## Liver metabolites of sedentary and treadmill-trained adult male and female F344 rats across eight weeks of endurance training (HILIC, positive mode)

Six-month-old Fischer 344 rats of both sexes ran on a treadmill five days a week at about 70% of their maximal oxygen uptake, with duration and intensity rising progressively. Livers were collected after 1, 2, 4 or 8 weeks of training. Sedentary controls were placed on a stationary treadmill on the same schedule and were collected alongside the 8-week group. Polar metabolites and some lipids were extracted from liver powder and measured by hydrophilic-interaction LC-MS in positive ion mode.

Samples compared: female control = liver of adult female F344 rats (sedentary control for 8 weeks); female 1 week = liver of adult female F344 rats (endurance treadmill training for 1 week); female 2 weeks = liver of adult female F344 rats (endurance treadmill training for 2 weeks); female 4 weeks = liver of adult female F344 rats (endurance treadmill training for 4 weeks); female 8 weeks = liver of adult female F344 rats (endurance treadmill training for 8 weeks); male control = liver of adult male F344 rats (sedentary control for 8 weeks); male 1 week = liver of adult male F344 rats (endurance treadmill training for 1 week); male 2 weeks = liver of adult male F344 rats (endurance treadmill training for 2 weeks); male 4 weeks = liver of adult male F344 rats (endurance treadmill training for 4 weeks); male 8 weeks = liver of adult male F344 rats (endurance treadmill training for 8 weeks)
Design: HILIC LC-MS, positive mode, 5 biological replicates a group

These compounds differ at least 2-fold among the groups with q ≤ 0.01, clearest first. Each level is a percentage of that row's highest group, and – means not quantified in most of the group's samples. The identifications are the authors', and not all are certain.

metabolite,female control,female 1 week,female 2 weeks,female 4 weeks,female 8 weeks,male control,male 1 week,male 2 weeks,male 4 weeks,male 8 weeks
Cer 18:1;O2/16:0,34,45,42,27,33,74,100,80,76,81
Anserine,72,84,100,74,72,31,28,27,23,36
N-Acetyltryptophan,67,72,100,45,42,18,26,33,22,19
ADMA,91,93,100,64,64,25,35,36,28,27
PE P-34:3,83,73,55,83,100,24,25,25,42,38
DMGV,100,97,88,66,64,22,56,38,39,26
N6-Methyllysine,78,96,100,53,55,36,37,38,30,28
3-Guanidinopropionic acid,70,77,100,88,77,36,40,44,35,44
CAR DC 3:0;Me,10,17,14,20,31,100,23,28,12,62
Carnosine,79,77,87,100,81,34,26,21,33,28
CAR 12:1,57,100,77,71,55,20,41,68,32,29
N4-Acetylcytidine,83,100,97,73,99,33,44,47,55,47
N-Carbamoyl-beta-alanine,95,100,85,64,64,31,41,45,40,43
SM 34:1;O2,41,55,59,41,45,73,97,100,82,84
PE P-34:2,74,78,69,80,100,41,37,28,33,38
Guanidinosuccinic acid,93,81,78,100,92,62,57,49,61,29
Hypotaurine,52,52,100,48,77,20,20,19,26,50
N-Acetylglutamine,40,47,36,42,40,79,95,100,98,82
5-Methylcytosine,76,88,89,67,100,24,50,46,56,56
Biliverdin,13,22,27,18,12,47,27,29,20,100
N-alpha-Acetylarginine,67,79,100,38,47,29,46,43,41,34
CAR 20:4,63,72,84,35,9,24,60,100,31,22
N-Acetylornithine,37,42,41,45,56,68,72,72,62,100
CAR 20:0,61,100,88,37,25,19,29,48,19,12
Glycocholic acid,71,76,68,63,100,36,15,27,7,33
PC O-34:3,91,90,100,81,90,63,51,45,49,47
2-Aminoisobutyric acid,84,82,100,45,51,26,29,27,28,28
SM 34:2;O2,45,56,62,43,42,67,90,100,74,72
Pantothenic acid,44,48,51,41,53,70,92,100,72,70
Hydroxyproline,46,62,64,46,45,80,100,96,88,98
CAR 4:0;OH,77,92,100,61,53,35,42,47,39,32
CAR 6:0,77,40,39,42,100,12,30,27,27,18
N-Methylproline,29,100,96,35,32,64,66,77,42,62
CAR 9:0,100,65,55,90,98,9,44,79,43,21
N-Acetylhistamine,38,36,39,35,39,100,80,71,77,73
CAR 7:0,84,60,100,79,81,31,37,41,32,28
CAR 14:1,58,100,75,63,42,21,43,87,31,29
Cytidine,90,88,100,75,74,40,59,71,43,43
Putrescine,39,57,45,33,34,92,100,90,87,83
PS P-36:3,40,61,55,51,56,67,89,98,88,100
CAR 14:2,49,100,65,57,36,20,45,95,32,26
Homoarginine,46,94,100,48,47,40,48,45,43,73
S-Adenosylhomocysteine,82,76,100,52,81,41,38,46,33,56
Glutathione,56,36,35,58,67,59,91,100,73,72
Serine,100,94,97,84,80,53,53,54,45,60
N-Acetylhistidine,58,55,54,50,66,80,92,100,93,86
N-Acetylcysteine,54,62,75,44,41,29,59,100,79,28
Ala-Ala,59,79,75,36,64,46,80,77,100,49
Biopterin,41,51,50,56,42,65,85,89,70,100
CAR 18:1;OH,53,87,100,57,38,36,55,93,37,78
Pterin,17,29,25,38,37,39,37,38,43,100
Methionine sulfoxide,42,48,52,48,59,40,98,93,100,96
CAR 16:0;OH,59,92,100,67,40,36,67,86,48,95
Deoxyadenosine,70,94,95,38,47,59,88,100,78,54
SM with a 14:0 acyl chain,25,21,28,25,26,41,82,100,54,77
CAR 12:0,55,100,71,70,50,30,54,97,43,36
PC 32:2,54,49,44,51,64,68,69,68,79,100
5'-Methylthioadenosine,27,44,56,50,32,99,35,37,40,100
Sarcosine,61,83,94,70,100,45,49,58,57,73
CAR 14:0,52,80,62,57,38,27,58,100,44,37
CAR 18:0,84,94,100,51,35,33,40,71,32,29
CAR 4:0,65,59,65,58,100,27,48,55,43,30
LPC 22:4,71,72,99,63,64,100,92,96,43,98
CAR 10:0,66,87,84,76,71,48,71,100,51,43
CAR 8:0,67,69,93,88,83,46,63,100,52,43
N-Acetylmethionine,49,75,97,38,65,100,81,97,53,92
CAR 16:0,66,75,81,56,38,37,59,100,58,36
CAR 18:2,52,91,68,62,37,28,53,100,64,38
PC 34:4,68,49,45,59,82,76,72,54,78,100
LPC 16:1,59,42,40,45,60,56,52,55,51,100
Thiamine,63,100,100,82,69,38,55,61,40,41
CAR 18:1,70,93,79,66,47,39,54,100,61,44
Trigonelline,54,54,45,61,74,76,98,87,80,100
5-Hydroxytryptophol,39,63,63,59,37,52,90,89,100,33
Imidazolepropionic acid,42,47,58,36,55,77,75,100,86,77
4-Pyridoxic acid,91,87,89,100,92,57,64,64,52,45
Guanidoacetic acid,61,80,80,40,63,63,87,100,63,74
4-Guanidinobutanoic acid,68,59,70,68,100,48,65,57,43,83
Acetylcholine,68,82,65,65,44,52,100,84,60,81
Ectoine,37,98,100,44,53,44,63,63,49,63
Methylimidazoleacetic acid,50,84,82,69,76,73,86,100,99,99

Sex separates the groups far more than training does. Anserine, carnosine, ADMA, N-acetyltryptophan and two plasmalogen PEs (PE P-34:3 and PE P-34:2) are higher in female livers at every time point. Ceramide 18:1;O2/16:0, SM 34:1;O2 and N-acetylglutamine are higher in male livers. Sedentary controls were sampled only at 8 weeks, so the 1-, 2- and 4-week groups have no time-matched control.